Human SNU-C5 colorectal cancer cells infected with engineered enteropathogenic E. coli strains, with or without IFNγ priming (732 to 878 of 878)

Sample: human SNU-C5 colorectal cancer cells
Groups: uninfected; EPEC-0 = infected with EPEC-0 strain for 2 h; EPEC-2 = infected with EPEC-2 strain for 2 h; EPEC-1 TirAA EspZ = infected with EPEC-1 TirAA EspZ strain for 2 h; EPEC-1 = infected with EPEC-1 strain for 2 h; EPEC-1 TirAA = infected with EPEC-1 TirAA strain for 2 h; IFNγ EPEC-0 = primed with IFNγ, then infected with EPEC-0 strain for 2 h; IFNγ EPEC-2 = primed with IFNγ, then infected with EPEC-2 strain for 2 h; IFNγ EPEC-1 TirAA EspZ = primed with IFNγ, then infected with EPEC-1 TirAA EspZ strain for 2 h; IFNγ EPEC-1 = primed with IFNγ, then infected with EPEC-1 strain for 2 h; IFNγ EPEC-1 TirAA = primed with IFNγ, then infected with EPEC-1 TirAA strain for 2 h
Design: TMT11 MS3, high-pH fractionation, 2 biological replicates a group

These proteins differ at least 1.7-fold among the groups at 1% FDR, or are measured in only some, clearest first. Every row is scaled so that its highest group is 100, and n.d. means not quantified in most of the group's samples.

Gene name	Protein id	Description	Matched species	uninfected	EPEC-0	EPEC-2	EPEC-1 TirAA EspZ	EPEC-1	EPEC-1 TirAA	IFNγ EPEC-0	IFNγ EPEC-2	IFNγ EPEC-1 TirAA EspZ	IFNγ EPEC-1	IFNγ EPEC-1 TirAA
hisG	P60757	ATP phosphoribosyltransferase	Escherichia coli	n.d.	20	62	74	89	100	22	57	66	69	91
TXNIP	Q9H3M7	Thioredoxin-interacting protein	Homo sapiens	100	48	57	41	29	27	63	51	52	40	37
ppnN	P0ADR8	Pyrimidine/purine nucleotide 5'-monophosphate nucleosidase	Escherichia coli	n.d.	20	63	75	78	92	21	56	69	73	100
pspA	P0AFM6	Phage shock protein A	Escherichia coli	n.d.	23	71	92	83	100	29	60	81	71	96
CMPK2	Q5EBM0	UMP-CMP kinase 2, mitochondrial	Homo sapiens	32	42	34	35	38	30	93	91	91	100	79
narJ	P0AF26	Nitrate reductase molybdenum cofactor assembly chaperone NarJ	Escherichia coli	n.d.	17	69	45	61	89	23	64	54	54	100
mpl	P37773	UDP-N-acetylmuramate--L-alanyl-gamma-D-glutamyl-meso-2,6-diaminoheptandioate ligase	Escherichia coli	n.d.	22	62	82	85	100	25	53	76	73	97
mukB	P22523	Chromosome partition protein MukB	Escherichia coli	n.d.	29	73	81	85	100	27	64	75	78	98
spy	P77754	Periplasmic chaperone Spy	Escherichia coli	n.d.	20	56	57	77	100	24	54	58	67	85
speE	P09158	Polyamine aminopropyltransferase	Escherichia coli	n.d.	19	69	100	91	99	24	61	88	78	93
nagC	P0AF20	DNA-binding transcriptional dual regulator NagC	Escherichia coli	n.d.	24	66	66	71	93	26	50	64	68	100
nuoF	P31979	NADH-quinone oxidoreductase subunit F	Escherichia coli	n.d.	22	72	100	86	96	27	64	94	73	95
lpxD	P21645	UDP-3-O-(3-hydroxymyristoyl)glucosamine N-acyltransferase	Escherichia coli	n.d.	19	63	100	75	96	24	55	85	80	94
PSME1	Q06323	Proteasome activator complex subunit 1	Homo sapiens	56	55	53	51	50	49	100	85	88	89	87
OGFR	Q9NZT2	Opioid growth factor receptor	Homo sapiens	60	61	54	53	52	49	100	93	86	90	82
moeB	P12282	Molybdopterin-synthase adenylyltransferase	Escherichia coli	n.d.	27	71	76	85	100	27	57	78	74	96
CASP4	P49662	Caspase-4	Homo sapiens	55	52	49	47	48	47	100	93	91	89	86
CASP7	P55210	Caspase-7	Homo sapiens	55	50	52	49	47	46	100	89	93	91	89
IFIT1	P09914	Antiviral innate immune response effector IFIT1	Homo sapiens	40	36	41	38	42	39	90	100	91	92	95
TYMP	P19971	Thymidine phosphorylase	Homo sapiens	54	55	52	51	51	50	100	99	96	99	94
ynjE	P78067	Thiosulfate sulfurtransferase YnjE	Escherichia coli	n.d.	27	57	50	65	93	20	58	52	62	100
B2M	P61769	Beta-2-microglobulin	Homo sapiens	23	35	26	25	40	39	100	92	85	70	73
def	P0A6K3	Peptide deformylase	Escherichia coli	n.d.	19	69	82	71	95	21	48	75	66	100
gshB	P04425	Glutathione synthetase	Escherichia coli	n.d.	24	59	67	86	100	28	66	63	63	82
ybaL	P39830	Putative cation/proton antiporter YbaL	Escherichia coli	n.d.	25	63	77	96	100	47	62	77	84	92
yibN	P0AG27	Uncharacterized protein YibN	Escherichia coli	n.d.	18	62	78	81	100	22	56	80	66	88
hemC	P06983	Porphobilinogen deaminase	Escherichia coli	n.d.	16	63	76	77	100	16	59	73	69	97
queF	Q46920	NADPH-dependent 7-cyano-7-deazaguanine reductase	Escherichia coli	n.d.	20	73	89	82	100	22	61	75	76	97
trmB	P0A8I5	tRNA (guanine-N(7)-)-methyltransferase	Escherichia coli	n.d.	20	68	90	83	100	22	58	80	78	98
lolA	P61316	Outer-membrane lipoprotein carrier protein	Escherichia coli	n.d.	18	64	71	90	100	26	63	70	72	91
STAT3	P40763	Signal transducer and activator of transcription 3	Homo sapiens	59	56	54	51	52	52	100	95	92	94	90
ppsA	P23538	Phosphoenolpyruvate synthase	Escherichia coli	n.d.	22	71	83	92	100	22	61	77	85	98
mscS	P0C0S1	Small-conductance mechanosensitive channel	Escherichia coli	n.d.	26	70	71	84	100	24	57	67	78	97
yfhM	P76578	Alpha-2-macroglobulin	Escherichia coli	n.d.	23	55	75	93	96	19	49	72	79	100
mglB	P0AEE5	D-galactose/methyl-galactoside binding periplasmic protein MglB	Escherichia coli	n.d.	21	72	89	82	84	22	62	85	78	100
ttcA	P76055	tRNA-cytidine(32) 2-sulfurtransferase	Escherichia coli	n.d.	22	67	88	82	100	23	57	87	75	95
hxpA	P77625	Hexitol phosphatase A	Escherichia coli	n.d.	18	72	77	81	97	23	66	73	78	100
yheO	P64624	Uncharacterized protein YheO	Escherichia coli	n.d.	37	80	88	94	100	27	75	77	91	98
pdhR	P0ACL9	Pyruvate dehydrogenase complex repressor	Escherichia coli	n.d.	25	69	98	83	100	27	57	87	68	92
IFI30	P13284	Gamma-interferon-inducible lysosomal thiol reductase	Homo sapiens	49	47	44	46	48	47	100	88	94	89	100
OAS3	Q9Y6K5	2'-5'-oligoadenylate synthase 3	Homo sapiens	59	59	56	56	54	54	100	98	94	95	93
sdhA	P0AC41	Succinate dehydrogenase flavoprotein subunit	Escherichia coli	n.d.	19	56	100	66	67	18	49	88	58	69
dppF	P37313	Dipeptide transport ATP-binding protein DppF	Escherichia coli	n.d.	15	59	57	77	100	21	52	59	69	87
nagB	P0A759	Glucosamine-6-phosphate deaminase	Escherichia coli	n.d.	22	65	82	77	87	18	53	66	70	100
KLF4	O43474	Krueppel-like factor 4	Homo sapiens	45	45	36	35	45	41	100	89	83	83	87
darP	P0A8X0	Dual-action ribosomal maturation protein DarP	Escherichia coli	n.d.	24	67	80	82	100	25	61	79	73	98
oxyR	P0ACQ4	DNA-binding transcriptional dual regulator OxyR	Escherichia coli	n.d.	22	70	85	84	100	25	57	72	71	98
iscA	P0AAC8	Iron-binding protein IscA	Escherichia coli	n.d.	26	75	83	79	100	23	56	76	72	98
hmp	P24232	Flavohemoprotein	Escherichia coli	n.d.	27	71	47	48	100	26	69	43	37	95
APOBEC3G	Q9HC16	DNA dC->dU-editing enzyme APOBEC-3G	Homo sapiens	47	50	45	48	45	47	98	99	96	100	91
ychF	P0ABU2	Ribosome-binding ATPase YchF	Escherichia coli	n.d.	21	71	92	88	100	25	63	86	75	100
trxB	P0A9P4	Thioredoxin reductase	Escherichia coli	n.d.	23	65	88	88	100	24	60	82	77	100
yeeZ	P0AD12	Protein YeeZ	Escherichia coli	n.d.	20	67	72	78	99	29	67	65	75	100
rpoE	P0AGB6	ECF RNA polymerase sigma-E factor	Escherichia coli	n.d.	29	64	78	91	100	25	64	78	72	98
NUB1	Q9Y5A7	NEDD8 ultimate buster 1	Homo sapiens	60	59	57	56	56	55	100	95	94	95	94
SP100	P23497	Nuclear autoantigen Sp-100	Homo sapiens	66	61	57	54	56	53	100	92	88	88	88
galT	P09148	Galactose-1-phosphate uridylyltransferase	Escherichia coli	n.d.	21	61	64	82	90	24	58	67	78	100
yeeN	P0A8A2	Probable transcriptional regulatory protein YeeN	Escherichia coli	n.d.	17	63	70	78	99	21	55	71	70	100
mdoH	P62517	Glucans biosynthesis glucosyltransferase H	Escherichia coli	n.d.	24	65	78	68	93	24	53	74	75	100
purK	P09029	N5-carboxyaminoimidazole ribonucleotide synthase	Escherichia coli	n.d.	21	64	74	76	100	20	58	73	67	91
panB	P31057	3-methyl-2-oxobutanoate hydroxymethyltransferase	Escherichia coli	n.d.	20	70	62	75	94	23	59	61	68	100
ZNFX1	Q9P2E3	NFX1-type zinc finger-containing protein 1	Homo sapiens	58	59	57	54	53	56	100	91	88	86	84
gfcD	P75882	Uncharacterized lipoprotein GfcD	Escherichia coli	n.d.	23	69	91	78	100	19	48	87	66	94
SP140L	Q9H930	Nuclear body protein SP140-like protein	Homo sapiens	48	50	51	46	49	46	99	100	96	95	84
cysM	P16703	Cysteine synthase B	Escherichia coli	n.d.	36	66	93	83	90	28	69	83	88	100
purU	P37051	Formyltetrahydrofolate deformylase	Escherichia coli	n.d.	24	70	75	79	100	25	56	71	69	87
rimM	P0A7X6	Ribosome maturation factor RimM	Escherichia coli	n.d.	23	71	98	87	99	24	58	89	80	100
MVP	Q14764	Major vault protein	Homo sapiens	62	61	57	56	59	58	100	98	94	96	93
hpf	P0AFX0	Ribosome hibernation promoting factor	Escherichia coli	n.d.	22	67	64	80	88	25	63	67	76	100
ulaG	P39300	Probable L-ascorbate-6-phosphate lactonase UlaG	Escherichia coli	n.d.	34	77	92	100	100	26	69	86	71	98
fucU	P0AEN8	L-fucose mutarotase	Escherichia coli	n.d.	18	74	72	79	91	18	59	66	73	100
ybcJ	P0AAS7	Putative RNA-binding protein YbcJ	Escherichia coli	n.d.	20	57	71	69	76	16	50	67	63	100
IFIT5	Q13325	Interferon-induced protein with tetratricopeptide repeats 5	Homo sapiens	48	49	48	48	47	47	100	95	94	93	90
proC	P0A9L8	Pyrroline-5-carboxylate reductase	Escherichia coli	n.d.	20	75	80	75	100	21	53	77	70	100
ppx	P0AFL6	Exopolyphosphatase	Escherichia coli	n.d.	25	64	78	76	95	26	56	72	71	100
amn	P0AE12	AMP nucleosidase	Escherichia coli	n.d.	32	70	73	84	100	28	61	76	80	90
ldhA	P52643	D-lactate dehydrogenase	Escherichia coli	n.d.	20	75	79	83	100	24	64	72	74	100
hscB	P0A6L9	Co-chaperone protein HscB	Escherichia coli	n.d.	22	83	92	82	94	34	66	89	79	100
NR4A1	P22736	Nuclear receptor subfamily 4immunitygroup A member 1	Homo sapiens	18	60	58	100	77	78	56	53	73	65	56
RHOBTB3	O94955	Rho-related BTB domain-containing protein 3	Homo sapiens	57	56	54	43	52	47	100	85	92	93	93
OPTN	Q96CV9	Optineurin	Homo sapiens	69	65	61	59	56	56	100	92	89	87	85
corC	P0AE78	Magnesium and cobalt efflux protein CorC	Escherichia coli	n.d.	22	67	76	79	100	22	54	73	75	97
glpX	P0A9C9	Fructose-1,6-bisphosphatase 1 class 2	Escherichia coli	n.d.	18	59	70	74	97	25	64	75	64	100
IFITM3	Q01628	Interferon-induced transmembrane protein 3	Homo sapiens	43	50	44	45	56	51	100	90	94	88	91
gltL	P0AAG3	Glutamate/aspartate import ATP-binding protein GltL	Escherichia coli	n.d.	26	56	73	85	100	24	51	76	71	100
yeaR	P64488	Uncharacterized protein YeaR	Escherichia coli	n.d.	30	77	31	56	93	25	80	33	46	100
ligA	P15042	DNA ligase	Escherichia coli	n.d.	43	73	92	92	100	42	67	88	84	94
PLAU	P00749	Urokinase-type plasminogen activator	Homo sapiens	39	66	72	88	74	75	93	91	100	95	93
SLC25A22	Q9H936	Mitochondrial glutamate carrier 1	Homo sapiens	49	58	56	56	65	72	86	80	90	88	100
ycfP	P0A8E1	UPF0227 protein YcfP	Escherichia coli	n.d.	23	66	90	80	97	22	62	78	73	100
msbA	P60752	ATP-dependent lipid A-core flippase	Escherichia coli	n.d.	28	71	90	86	97	24	62	74	80	100
DDX60L	Q5H9U9	Probable ATP-dependent RNA helicase DDX60-like	Homo sapiens	44	42	40	40	49	48	92	87	90	100	96
WDR25	Q64LD2	WD repeat-containing protein 25	Homo sapiens	36	34	38	42	45	40	99	97	85	100	83
argG	P0A6E4	Argininosuccinate synthase	Escherichia coli	n.d.	23	66	77	79	100	26	57	74	75	99
bepA	P66948	Beta-barrel assembly-enhancing protease	Escherichia coli	n.d.	32	58	51	74	100	28	70	55	62	68
mutS	P23909	DNA mismatch repair protein MutS	Escherichia coli	n.d.	43	80	92	91	100	42	73	89	83	99
PLAUR	Q03405	Urokinase plasminogen activator surface receptor	Homo sapiens	43	63	59	70	70	74	82	79	95	88	100
gsk	P0AEW6	Guanosine-inosine kinase	Escherichia coli	n.d.	35	83	91	78	100	38	57	72	73	90
psd	P0A8K1	Phosphatidylserine decarboxylase proenzyme	Escherichia coli	n.d.	26	73	78	84	100	27	63	79	86	93
yceD	P0AB28	Large ribosomal RNA subunit accumulation protein YceD	Escherichia coli	n.d.	25	59	85	81	97	25	59	79	68	100
cobB	P75960	NAD-dependent protein deacylase	Escherichia coli	n.d.	22	68	76	90	100	29	68	72	76	94
TNFAIP3	P21580	Tumor necrosis factor alpha-induced protein 3	Homo sapiens	46	82	81	100	82	85	87	87	95	96	92
FOS	P01100	Protein c-Fos	Homo sapiens	41	65	55	92	90	91	84	63	94	82	100
argT	P09551	Lysine/arginine/ornithine-binding periplasmic protein	Escherichia coli	n.d.	23	60	58	83	100	22	52	63	73	97
betB	P17445	Betaine aldehyde dehydrogenase	Escherichia coli	n.d.	24	64	87	83	100	27	54	80	75	96
PARP12	Q9H0J9	Protein mono-ADP-ribosyltransferase PARP12	Homo sapiens	59	56	55	55	56	53	100	95	93	93	90
rlmM	P0ADR6	Ribosomal RNA large subunit methyltransferase M	Escherichia coli	n.d.	26	74	99	94	100	24	57	93	74	100
TRAFD1	O14545	TRAF-type zinc finger domain-containing protein 1	Homo sapiens	61	61	54	53	56	53	100	99	89	90	80
BAK1	Q16611	Bcl-2 homologous antagonist/killer	Homo sapiens	60	66	67	57	68	69	88	87	90	100	96
POMP	Q9Y244	Proteasome maturation protein	Homo sapiens	100	93	87	87	79	78	69	65	61	57	55
FOCAD	Q5VW36	Focadhesin	Homo sapiens	54	62	86	97	94	97	68	80	99	94	100
rlmB	P63177	23S rRNA (guanosine-2'-O-)-methyltransferase RlmB	Escherichia coli	n.d.	30	67	90	89	100	30	59	82	73	89
CD40	P25942	Tumor necrosis factor receptor superfamily member 5	Homo sapiens	59	53	50	51	52	55	93	87	90	87	100
HERC6	Q8IVU3	Probable E3 ubiquitin-protein ligase HERC6	Homo sapiens	54	48	52	51	58	42	100	94	83	97	90
PLSCR1	O15162	Phospholipid scramblase 1	Homo sapiens	61	53	61	62	67	67	94	84	96	100	100
PDCD4	Q53EL6	Programmed cell death protein 4	Homo sapiens	100	93	92	76	80	73	60	61	58	59	53
PANX1	Q96RD7	Pannexin-1	Homo sapiens	60	64	57	58	60	60	79	81	86	89	100
hemY	P0ACB7	Protein HemY	Escherichia coli	n.d.	33	76	81	90	100	30	69	79	80	97
CD47	Q08722	Leukocyte surface antigen CD47	Homo sapiens	63	62	57	60	62	65	86	83	91	88	100
LCN2	P80188	Neutrophil gelatinase-associated lipocalin	Homo sapiens	100	72	74	63	60	64	54	52	53	49	53
ID1	P41134	DNA-binding protein inhibitor ID-1	Homo sapiens	100	81	71	74	63	56	80	69	67	53	52
SYTL1	Q8IYJ3	Synaptotagmin-like protein 1	Homo sapiens	73	100	76	71	79	66	66	71	78	67	36
RBCK1	Q9BYM8	RanBP-type and C3HC4-type zinc finger-containing protein 1	Homo sapiens	76	73	71	61	59	55	96	100	97	88	92
MT2A	P02795	Metallothionein-2	Homo sapiens	74	63	66	66	45	50	100	87	80	70	61
nlpA	P04846	Lipoprotein 28	Escherichia coli	n.d.	41	61	72	83	100	35	64	68	74	96
PARP10	Q53GL7	Protein mono-ADP-ribosyltransferase PARP10	Homo sapiens	46	46	37	37	43	40	100	98	93	85	83
BIRC2	Q13490	Baculoviral IAP repeat-containing protein 2	Homo sapiens	96	88	83	49	48	45	100	85	57	52	45
MCL1	Q07820	Induced myeloid leukemia cell differentiation protein Mcl-1	Homo sapiens	73	71	67	70	60	56	90	85	100	91	83
MT1E	P04732	Metallothionein-1E	Homo sapiens	100	82	80	74	54	51	91	86	80	68	56
KLK10	O43240	Kallikrein-10	Homo sapiens	100	77	78	67	57	64	93	84	83	70	77
LTBP3	Q9NS15	Latent-transforming growth factor beta-binding protein 3	Homo sapiens	100	84	79	88	79	86	60	57	58	56	65
SEMA7A	O75326	Semaphorin-7A	Homo sapiens	65	55	62	70	60	63	76	84	82	82	100
AHR	P35869	Aryl hydrocarbon receptor	Homo sapiens	100	70	78	76	63	64	64	68	66	60	57
SORL1	Q92673	Sortilin-related receptor	Homo sapiens	99	100	85	91	98	96	70	57	61	62	64
CD83	Q01151	CD83 antigen	Homo sapiens	52	78	88	80	75	98	87	77	91	92	100
WWTR1	Q9GZV5	WW domain-containing transcription regulator protein 1	Homo sapiens	100	82	70	70	53	60	84	93	68	62	56
SERPINB2	P05120	Plasminogen activator inhibitor 2	Homo sapiens	81	83	80	80	68	60	100	94	74	75	55
CRIP1	P50238	Cysteine-rich protein 1	Homo sapiens	85	100	96	90	78	76	96	82	74	70	56
LYSMD2	Q8IV50	LysM and putative peptidoglycan-binding domain-containing protein 2	Homo sapiens	78	72	73	66	63	55	100	97	85	87	76
HERPUD1	Q15011	Homocysteine-responsive endoplasmic reticulum-resident ubiquitin-like domain member 1 protein	Homo sapiens	77	71	61	70	57	71	89	100	97	79	82
C4BPB	P20851	C4b-binding protein beta chain	Homo sapiens	81	87	77	80	88	100	58	57	65	54	58
SERF2	P84101	Small EDRK-rich factor 2	Homo sapiens	100	90	85	81	66	65	72	66	71	64	55
CCND1	P24385	G1/S-specific cyclin-D1	Homo sapiens	92	88	96	84	59	71	93	100	77	57	64
MPLKIP	Q8TAP9	M-phase-specific PLK1-interacting protein	Homo sapiens	88	100	87	72	55	68	77	72	75	60	53
TOMM40L	Q969M1	Mitochondrial import receptor subunit TOM40B	Homo sapiens	60	65	71	73	79	92	71	55	79	95	100
TSC22D1	Q15714	TSC22 domain family protein 1	Homo sapiens	100	83	84	76	70	71	73	67	67	58	57
RAPGEF1	Q13905	Rap guanine nucleotide exchange factor 1	Homo sapiens	70	85	95	58	67	70	100	68	83	64	56